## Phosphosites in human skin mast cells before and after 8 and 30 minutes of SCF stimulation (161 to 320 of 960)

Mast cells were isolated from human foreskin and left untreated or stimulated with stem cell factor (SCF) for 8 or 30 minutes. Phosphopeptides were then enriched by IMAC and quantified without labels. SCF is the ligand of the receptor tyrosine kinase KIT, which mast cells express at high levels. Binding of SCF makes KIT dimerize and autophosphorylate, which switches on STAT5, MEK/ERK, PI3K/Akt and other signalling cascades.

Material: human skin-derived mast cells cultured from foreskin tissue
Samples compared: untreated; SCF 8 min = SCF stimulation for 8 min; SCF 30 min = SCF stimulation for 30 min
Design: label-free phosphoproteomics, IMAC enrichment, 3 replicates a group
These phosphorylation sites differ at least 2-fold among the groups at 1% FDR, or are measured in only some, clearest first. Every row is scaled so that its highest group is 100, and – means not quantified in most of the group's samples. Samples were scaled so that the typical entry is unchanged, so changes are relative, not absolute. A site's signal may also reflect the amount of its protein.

ZC3HC1 S344 – Nuclear-interacting partner of ALK [Q86WB0] [untreated = 16, SCF 8 min = 73, SCF 30 min = 100]
PPFIBP2 S329 – Liprin-beta-2 [Q8ND30] [untreated = 14, SCF 8 min = 90, SCF 30 min = 100]
INTS10 S231 – Integrator complex subunit 10 [Q9NVR2] [untreated = 15, SCF 8 min = 77, SCF 30 min = 100]
KIT Y568 – Mast/stem cell growth factor receptor Kit [P10721] [untreated = 12, SCF 8 min = 100, SCF 30 min = 48]
AKAP13 S2398 – A-kinase anchor protein 13 [Q12802] [untreated = 16, SCF 8 min = 55, SCF 30 min = 100]
PBRM1 S39 – Protein polybromo-1 [Q86U86] [untreated = 13, SCF 8 min = 100, SCF 30 min = 38]
PRRC2A S1219 – Protein PRRC2A [P48634] [untreated = 16, SCF 8 min = 64, SCF 30 min = 100]
ABL2 S936 – Tyrosine-protein kinase ABL2 [P42684] [untreated = 16, SCF 8 min = 67, SCF 30 min = 100]
HDC S484 – Histidine decarboxylase [P19113] [untreated = 100, SCF 8 min = 20, SCF 30 min = 16]
LIMD1 S277 – LIM domain-containing protein 1 [Q9UGP4] [untreated = 14, SCF 8 min = 48, SCF 30 min = 100]
JUN/JUND S73 – Transcription factor Jun [P05412] [untreated = 11, SCF 8 min = 54, SCF 30 min = 100]
AHNAK S5448 – Neuroblast differentiation-associated protein AHNAK [Q09666] [untreated = 16, SCF 8 min = 96, SCF 30 min = 100]
FHOD1 S523 – FH1/FH2 domain-containing protein 1 [Q9Y613] [untreated = 17, SCF 8 min = 74, SCF 30 min = 100]
ZFP36L1 S92 – Zinc finger protein 36, C3H1 type-like 1 [Q07352] [untreated = 12, SCF 8 min = 57, SCF 30 min = 100]
SLC9A1 S796 – Sodium/hydrogen exchanger 1 [P19634] [untreated = 14, SCF 8 min = 100, SCF 30 min = 73]
THRAP3 S575 – Thyroid hormone receptor-associated protein 3 [Q9Y2W1] [untreated = 15, SCF 8 min = 61, SCF 30 min = 100]
RAI1 S1311 – Retinoic acid-induced protein 1 [A0A1W2PQJ7] [untreated = 13, SCF 8 min = 60, SCF 30 min = 100]
VWA5A S634 – von Willebrand factor A domain-containing protein 5A [O00534] [untreated = 9, SCF 8 min = 100, SCF 30 min = 74]
BOD1L1 S2973 – Biorientation of chromosomes in cell division protein 1-like 1 [Q8NFC6] [untreated = 15, SCF 8 min = 100, SCF 30 min = 81]
KIT S959 – Mast/stem cell growth factor receptor Kit [P10721] [untreated = 9, SCF 8 min = 100, SCF 30 min = 81]
SLC30A6 S382 – Zinc transporter 6 [Q6NXT4] [untreated = 15, SCF 8 min = 95, SCF 30 min = 100]
CENPV T101 – Centromere protein V [Q7Z7K6] [untreated = 11, SCF 8 min = 52, SCF 30 min = 100]
EPB41L1 S461 – Band 4.1-like protein 1 [Q9H4G0] [untreated = 100, SCF 8 min = 33, SCF 30 min = 7]
AGAP1 S422 – Arf-GAP with GTPase, ANK repeat and PH domain-containing protein 1 [Q9UPQ3] [untreated = 13, SCF 8 min = 59, SCF 30 min = 100]
ARHGAP25 S362 – Rho GTPase-activating protein 25 [P42331] [untreated = 18, SCF 8 min = 50, SCF 30 min = 100]
TP53BP1 S366 – TP53-binding protein 1 [Q12888] [untreated = 16, SCF 8 min = 100, SCF 30 min = 100]
ARHGEF2 S960 – Rho guanine nucleotide exchange factor 2 [Q92974] [untreated = 15, SCF 8 min = 100, SCF 30 min = 89]
NPM1 S125 – Nucleophosmin [P06748] [untreated = 58, SCF 8 min = 100, SCF 30 min = 8]
STMN1 S38 – Stathmin [P16949] [untreated = 18, SCF 8 min = 41, SCF 30 min = 100]
TOP2B S1550 – DNA topoisomerase 2-beta [Q02880] [untreated = 16, SCF 8 min = 100, SCF 30 min = 78]
ATG2B S255 – Autophagy-related protein 2 homolog B [Q96BY7] [untreated = 17, SCF 8 min = 75, SCF 30 min = 100]
ARRDC1 S292 – Arrestin domain-containing protein 1 [Q8N5I2] [untreated = 18, SCF 8 min = 91, SCF 30 min = 100]
TBC1D2 S920 – TBC1 domain family member 2A [Q9BYX2] [untreated = 100, SCF 8 min = 20, SCF 30 min = 13]
AHNAK S5552 – Neuroblast differentiation-associated protein AHNAK [Q09666] [untreated = 15, SCF 8 min = 47, SCF 30 min = 100]
TMC8 S722 – Transmembrane channel-like protein 8 [Q8IU68] [untreated = 18, SCF 8 min = 98, SCF 30 min = 100]
AHNAK S5739 – Neuroblast differentiation-associated protein AHNAK [Q09666] [untreated = 100, SCF 8 min = 7, SCF 30 min = 9]
CIC S1514 – Protein capicua homolog [Q96RK0] [untreated = 16, SCF 8 min = 98, SCF 30 min = 100]
MICAL1 S617 – [F-actin]-monooxygenase MICAL1 [Q8TDZ2] [untreated = 10, SCF 8 min = 51, SCF 30 min = 100]
BIN2 S259 – Bridging integrator 2 [A0A0A0MT10] [untreated = 7, SCF 8 min = 100, SCF 30 min = 35]
RPS6KA1 S380 – Ribosomal protein S6 kinase alpha-1 [Q15418] [untreated = 13, SCF 8 min = 100, SCF 30 min = 64]
SMIM1 S27 – Small integral membrane protein 1 [B2RUZ4] [untreated = 11, SCF 8 min = 77, SCF 30 min = 100]
PPP1R18 S432 – Phostensin [Q6NYC8] [untreated = 14, SCF 8 min = 97, SCF 30 min = 100]
TBC1D14 S91 – TBC1 domain family member 14 [Q9P2M4] [untreated = 8, SCF 8 min = 45, SCF 30 min = 100]
NOP2 S58 – 28S rRNA (cytosine(4447)-C(5))-methyltransferase [P46087] [untreated = 11, SCF 8 min = 100, SCF 30 min = 84]
SASH3 S38 – SAM and SH3 domain-containing protein 3 [O75995] [untreated = 16, SCF 8 min = 100, SCF 30 min = 80]
DAP S3 – Death-associated protein 1 [P51397] [untreated = 15, SCF 8 min = 65, SCF 30 min = 100]
CHAMP1 S382 – Chromosome alignment-maintaining phosphoprotein 1 [Q96JM3] [untreated = 13, SCF 8 min = 60, SCF 30 min = 100]
NECAP2 S181 – Adaptin ear-binding coat-associated protein 2 [Q9NVZ3] [untreated = 18, SCF 8 min = 82, SCF 30 min = 100]
FAM162A S13 – Protein FAM162A [Q96A26] [untreated = 9, SCF 8 min = 100, SCF 30 min = 68]
VWA5A S673 – von Willebrand factor A domain-containing protein 5A [O00534] [untreated = 11, SCF 8 min = 100, SCF 30 min = 31]
NCBP1 S22 – Nuclear cap-binding protein subunit 1 [Q09161] [untreated = 12, SCF 8 min = 100, SCF 30 min = 89]
APOBR S973 – Apolipoprotein B receptor [A0A4V7I447] [untreated = 16, SCF 8 min = 51, SCF 30 min = 100]
TNIP1 S77 – TNFAIP3-interacting protein 1 [Q15025] [untreated = 9, SCF 8 min = 68, SCF 30 min = 100]
BCLAF3 S192 – BCLAF1 and THRAP3 family member 3 [A2AJT9] [untreated = 11, SCF 8 min = 84, SCF 30 min = 100]
CIC S423 – Protein capicua homolog [Q96RK0] [untreated = 19, SCF 8 min = 99, SCF 30 min = 100]
FMNL1 S1031 – Formin-like protein 1 [O95466] [untreated = 100, SCF 8 min = 22, SCF 30 min = 12]
EVI2B S294 – Protein EVI2B [P34910] [untreated = 100, SCF 8 min = 24, SCF 30 min = 20]
TNIK T581 – TRAF2 and NCK-interacting protein kinase [Q9UKE5] [untreated = 100, SCF 8 min = 47, SCF 30 min = 18]
CALM3 Y100 – Calmodulin-3 [P0DP25] [untreated = 17, SCF 8 min = 88, SCF 30 min = 100]
SCRIB S1394 – Protein scribble homolog [A0A0G2JMS7] [untreated = 18, SCF 8 min = 69, SCF 30 min = 100]
AHNAK S4850 – Neuroblast differentiation-associated protein AHNAK [Q09666] [untreated = 14, SCF 8 min = 70, SCF 30 min = 100]
ATXN2L S111 – Ataxin-2-like protein [Q8WWM7] [untreated = 18, SCF 8 min = 54, SCF 30 min = 100]
HMGXB4 S497 – HMG domain-containing protein 4 [Q9UGU5] [untreated = 17, SCF 8 min = 67, SCF 30 min = 100]
TNS1 S1024 – Tensin-1 [Q9HBL0] [untreated = 15, SCF 8 min = 100, SCF 30 min = 69]
PALM2AKAP2 S383 – PALM2-AKAP2 fusion protein [Q9Y2D5] [untreated = 17, SCF 8 min = 100, SCF 30 min = 88]
AHNAK S511 – Neuroblast differentiation-associated protein AHNAK [Q09666] [untreated = 12, SCF 8 min = 81, SCF 30 min = 100]
STX7 S129 – Syntaxin-7 [O15400] [untreated = 13, SCF 8 min = 70, SCF 30 min = 100]
CIC S1648 – Protein capicua homolog [Q96RK0] [untreated = 14, SCF 8 min = 100, SCF 30 min = 88]
NBEAL2 T1867 – Neurobeachin-like protein 2 [Q6ZNJ1] [untreated = 9, SCF 8 min = 74, SCF 30 min = 100]
PAK2 S152 – Serine/threonine-protein kinase PAK 2 [Q13177] [untreated = 18, SCF 8 min = 47, SCF 30 min = 100]
CHAMP1 S603 – Chromosome alignment-maintaining phosphoprotein 1 [Q96JM3] [untreated = 14, SCF 8 min = 68, SCF 30 min = 100]
PATL1 S184 – Protein PAT1 homolog 1 [Q86TB9] [untreated = 17, SCF 8 min = 100, SCF 30 min = 100]
MICAL3 S977 – [F-actin]-monooxygenase MICAL3 [Q7RTP6] [untreated = 100, SCF 8 min = 29, SCF 30 min = 18]
NIBAN2 S641 – Protein Niban 2 [Q96TA1] [untreated = 11, SCF 8 min = 100, SCF 30 min = 65]
CDK13 S525 – Cyclin-dependent kinase 13 [Q14004] [untreated = 100, SCF 8 min = 68, SCF 30 min = 18]
SCRIB S1367 – Protein scribble homolog [A0A0G2JMS7] [untreated = 19, SCF 8 min = 66, SCF 30 min = 100]
PHACTR2 S237 – Phosphatase and actin regulator [O75167] [untreated = 100, SCF 8 min = 27, SCF 30 min = 16]
YAF2 S6 – YY1-associated factor 2 [Q8IY57] [untreated = 100, SCF 8 min = 13, SCF 30 min = 28]
PPP1R12C S509 – Protein phosphatase 1 regulatory subunit 12C [Q9BZL4] [untreated = 19, SCF 8 min = 82, SCF 30 min = 100]
MICALL2 S247 – MICAL-like protein 2 [Q8IY33] [untreated = 100, SCF 8 min = 12, SCF 30 min = 13]
APBB1IP S526 – Amyloid beta A4 precursor protein-binding family B member 1-interacting protein [Q7Z5R6] [untreated = 15, SCF 8 min = 100, SCF 30 min = 91]
PCIF1 S144 – mRNA (2'-O-methyladenosine-N(6)-)-methyltransferase [Q9H4Z3] [untreated = 18, SCF 8 min = 81, SCF 30 min = 100]
MAP1A T504 – Microtubule-associated protein 1A [P78559] [untreated = 19, SCF 8 min = 100, SCF 30 min = 96]
PRKCB/PRKCA T500 – Protein kinase C beta type [P05771] [untreated = 71, SCF 8 min = 100, SCF 30 min = 18]
ZZEF1 S1518 – Zinc finger ZZ-type and EF-hand domain-containing protein 1 [O43149] [untreated = 15, SCF 8 min = 100, SCF 30 min = 91]
SETX S1366 – Probable helicase senataxin [Q7Z333] [untreated = 16, SCF 8 min = 100, SCF 30 min = 96]
MAVS S222 – Mitochondrial antiviral-signaling protein [Q7Z434] [untreated = 19, SCF 8 min = 47, SCF 30 min = 100]
REPS1 S143 – RalBP1-associated Eps domain-containing protein 1 [Q96D71] [untreated = 13, SCF 8 min = 70, SCF 30 min = 100]
AHNAK S3426 – Neuroblast differentiation-associated protein AHNAK [Q09666] [untreated = 16, SCF 8 min = 92, SCF 30 min = 100]
RFX5 S347 – DNA-binding protein RFX5 [P48382] [untreated = 22, SCF 8 min = 100, SCF 30 min = 84]
SCRIB S1500 – Protein scribble homolog [A0A0G2JMS7] [untreated = 16, SCF 8 min = 80, SCF 30 min = 100]
GCSAML S94 – Germinal center-associated signaling and motility-like protein [Q5JQS6] [untreated = 100, SCF 8 min = 25, SCF 30 min = 15]
HDAC1 S406 – Histone deacetylase 1 [Q13547] [untreated = 14, SCF 8 min = 84, SCF 30 min = 100]
TBC1D5 S539 – TBC1 domain family member 5 [Q92609] [untreated = 13, SCF 8 min = 53, SCF 30 min = 100]
SH3BP1 T626 – SH3 domain-binding protein 1 [Q9Y3L3] [untreated = 100, SCF 8 min = 27, SCF 30 min = 18]
PRPF38B S529 – Pre-mRNA-splicing factor 38B [Q5VTL8] [untreated = 100, SCF 8 min = 24, SCF 30 min = 20]
LIMD1 S384 – LIM domain-containing protein 1 [Q9UGP4] [untreated = 20, SCF 8 min = 90, SCF 30 min = 100]
NHSL3 S341 – NHS-like protein 3 [Q9P206] [untreated = 100, SCF 8 min = –, SCF 30 min = 14]
RNF113A S6 – E3 ubiquitin-protein ligase RNF113A [O15541] [untreated = 20, SCF 8 min = 97, SCF 30 min = 100]
TNIK S560 – TRAF2 and NCK-interacting protein kinase [Q9UKE5] [untreated = 22, SCF 8 min = 95, SCF 30 min = 100]
DBNL S269 – Drebrin-like protein [Q9UJU6] [untreated = 23, SCF 8 min = 82, SCF 30 min = 100]
ZFYVE16 S946 – Zinc finger FYVE domain-containing protein 16 [Q7Z3T8] [untreated = 18, SCF 8 min = 100, SCF 30 min = 87]
NR3C1 S134 – Glucocorticoid receptor [P04150] [untreated = 17, SCF 8 min = 100, SCF 30 min = 95]
EP400P1/EP400 S304 – Putative EP400-like protein [Q6ZTU2] [untreated = 15, SCF 8 min = 62, SCF 30 min = 100]
ZC3HAV1 S378 – Zinc finger CCCH-type antiviral protein 1 [Q7Z2W4] [untreated = 21, SCF 8 min = 63, SCF 30 min = 100]
NBEAL2 S1301 – Neurobeachin-like protein 2 [Q6ZNJ1] [untreated = 100, SCF 8 min = 55, SCF 30 min = 15]
NELFE S115 – Negative elongation factor E [P18615] [untreated = 19, SCF 8 min = 100, SCF 30 min = 95]
ZFR S1054 – Zinc finger RNA-binding protein [Q96KR1] [untreated = 13, SCF 8 min = 85, SCF 30 min = 100]
CHAMP1 S432 – Chromosome alignment-maintaining phosphoprotein 1 [Q96JM3] [untreated = 21, SCF 8 min = 92, SCF 30 min = 100]
MAP3K3 S166 – Mitogen-activated protein kinase kinase kinase 3 [Q99759] [untreated = 20, SCF 8 min = 100, SCF 30 min = 85]
ARFGEF2 S277 – Brefeldin A-inhibited guanine nucleotide-exchange protein 2 [Q9Y6D5] [untreated = 21, SCF 8 min = 96, SCF 30 min = 100]
MAP1A S2252 – Microtubule-associated protein 1A [P78559] [untreated = 100, SCF 8 min = 88, SCF 30 min = 18]
SHANK2 S455 – SH3 and multiple ankyrin repeat domains protein 2 [Q9UPX8] [untreated = 14, SCF 8 min = –, SCF 30 min = 100]
URI1 T492 – Unconventional prefoldin RPB5 interactor 1 [O94763] [untreated = 18, SCF 8 min = 58, SCF 30 min = 100]
SRRM2 S2664 – Serine/arginine repetitive matrix protein 2 [Q9UQ35] [untreated = 100, SCF 8 min = 20, SCF 30 min = 17]
LAX1 S115 – Lymphocyte transmembrane adapter 1 [Q8IWV1] [untreated = 15, SCF 8 min = 84, SCF 30 min = 100]
EPS15L1 S229 – Epidermal growth factor receptor substrate 15-like 1 [Q9UBC2] [untreated = 21, SCF 8 min = 52, SCF 30 min = 100]
KIT S967 – Mast/stem cell growth factor receptor Kit [P10721] [untreated = 100, SCF 8 min = 22, SCF 30 min = 27]
STK10 S438 – Serine/threonine-protein kinase 10 [O94804] [untreated = 100, SCF 8 min = 38, SCF 30 min = 23]
OTUD4 S1006 – OTU domain-containing protein 4 [Q01804] [untreated = 21, SCF 8 min = 50, SCF 30 min = 100]
BIN2 S397 – Bridging integrator 2 [A0A0A0MT10] [untreated = 20, SCF 8 min = 85, SCF 30 min = 100]
SPN T341 – Leukosialin [P16150] [untreated = 24, SCF 8 min = 100, SCF 30 min = 69]
PLCB3 S537 – 1-phosphatidylinositol 4,5-bisphosphate phosphodiesterase beta-3 [Q01970] [untreated = 18, SCF 8 min = 100, SCF 30 min = 69]
EPB41L1 S546 – Band 4.1-like protein 1 [Q9H4G0] [untreated = 100, SCF 8 min = 44, SCF 30 min = 21]
DOCK5 S1834 – Dedicator of cytokinesis protein 5 [Q9H7D0] [untreated = 22, SCF 8 min = 91, SCF 30 min = 100]
NBEAL2 S1647 – Neurobeachin-like protein 2 [Q6ZNJ1] [untreated = 19, SCF 8 min = 57, SCF 30 min = 100]
TNFRSF14 S240 – Tumor necrosis factor receptor superfamily member 14 [Q92956] [untreated = 20, SCF 8 min = 100, SCF 30 min = 75]
KMT2D S2274 – Histone-lysine N-methyltransferase 2D [O14686] [untreated = 21, SCF 8 min = 82, SCF 30 min = 100]
MLPH S337 – Melanophilin [Q9BV36] [untreated = 26, SCF 8 min = 92, SCF 30 min = 100]
MADD S818 – MAP kinase-activating death domain protein [Q8WXG6] [untreated = 16, SCF 8 min = 100, SCF 30 min = 81]
EPS15 T777 – Epidermal growth factor receptor substrate 15 [P42566] [untreated = 23, SCF 8 min = 75, SCF 30 min = 100]
MYO5A S1652 – Unconventional myosin-Va [Q9Y4I1] [untreated = 18, SCF 8 min = 100, SCF 30 min = 89]
MICALL2 S143 – MICAL-like protein 2 [Q8IY33] [untreated = 100, SCF 8 min = 19, SCF 30 min = 30]
EVL S260 – Ena/VASP-like protein [Q9UI08] [untreated = 13, SCF 8 min = 59, SCF 30 min = 100]
BABAM1 S29 – BRISC and BRCA1-A complex member 1 [Q9NWV8] [untreated = 19, SCF 8 min = 59, SCF 30 min = 100]
METTL14 S399 – N(6)-adenosine-methyltransferase non-catalytic subunit METTL14 [Q9HCE5] [untreated = 100, SCF 8 min = 9, SCF 30 min = –]
MPRIP S365 – Myosin phosphatase Rho-interacting protein [Q6WCQ1] [untreated = 20, SCF 8 min = 68, SCF 30 min = 100]
NUP188 S1717 – Nucleoporin NUP188 [Q5SRE5] [untreated = 14, SCF 8 min = 72, SCF 30 min = 100]
NHSL3 S971 – NHS-like protein 3 [Q9P206] [untreated = 17, SCF 8 min = 100, SCF 30 min = 88]
PLEKHA2 S194 – Pleckstrin homology domain-containing family A member 2 [Q9HB19] [untreated = 24, SCF 8 min = 88, SCF 30 min = 100]
KIT Y609 – Mast/stem cell growth factor receptor Kit [P10721] [untreated = 11, SCF 8 min = 47, SCF 30 min = 100]
AHNAK2 S260 – Protein AHNAK2 [Q8IVF2] [untreated = 21, SCF 8 min = 50, SCF 30 min = 100]
RPS2 S281 – Small ribosomal subunit protein uS5 [P15880] [untreated = 100, SCF 8 min = 21, SCF 30 min = 16]
KHDRBS1 S20 – KH domain-containing, RNA-binding, signal transduction-associated protein 1 [Q07666] [untreated = 15, SCF 8 min = 100, SCF 30 min = 88]
AHNAK S5851 – Neuroblast differentiation-associated protein AHNAK [Q09666] [untreated = 100, SCF 8 min = 24, SCF 30 min = 14]
HPS4 S272 – BLOC-3 complex member HPS4 [Q9NQG7] [untreated = 9, SCF 8 min = –, SCF 30 min = 100]
RPRD2 S614 – Regulation of nuclear pre-mRNA domain-containing protein 2 [Q5VT52] [untreated = 26, SCF 8 min = 100, SCF 30 min = 90]
HNRNPK S116 – Heterogeneous nuclear ribonucleoprotein K [P61978] [untreated = 21, SCF 8 min = 84, SCF 30 min = 100]
PALM2AKAP2 S979 – PALM2-AKAP2 fusion protein [Q9Y2D5] [untreated = 14, SCF 8 min = 99, SCF 30 min = 100]
EPB41L1 S466 – Band 4.1-like protein 1 [Q9H4G0] [untreated = 100, SCF 8 min = 31, SCF 30 min = 14]
MAP4K4/MINK1/TNIK T181 – Mitogen-activated protein kinase kinase kinase kinase 4 [O95819] [untreated = 100, SCF 8 min = 12, SCF 30 min = 23]
KANK2 S540 – KN motif and ankyrin repeat domain-containing protein 2 [Q63ZY3] [untreated = 18, SCF 8 min = 100, SCF 30 min = 96]
NUP50 S221 – Nuclear pore complex protein Nup50 [Q9UKX7] [untreated = –, SCF 8 min = 100, SCF 30 min = 22]
ZCCHC11 S156 – Terminal uridylyltransferase 4 [E9PKY2] [untreated = 19, SCF 8 min = 66, SCF 30 min = 100]
MAP1A S2018 – Microtubule-associated protein 1A [P78559] [untreated = 16, SCF 8 min = 100, SCF 30 min = –]
WNK1 S1978 – Serine/threonine-protein kinase WNK1 [Q9H4A3] [untreated = 16, SCF 8 min = 51, SCF 30 min = 100]
SH3BP2 S416 – SH3 domain-binding protein 2 [P78314] [untreated = 21, SCF 8 min = 74, SCF 30 min = 100]
PATL1 T194 – Protein PAT1 homolog 1 [Q86TB9] [untreated = 27, SCF 8 min = 86, SCF 30 min = 100]
CHD9 S2075 – Chromodomain-helicase-DNA-binding protein 9 [Q3L8U1] [untreated = 100, SCF 8 min = 33, SCF 30 min = 19]
SASH3 S349 – SAM and SH3 domain-containing protein 3 [O75995] [untreated = 17, SCF 8 min = 60, SCF 30 min = 100]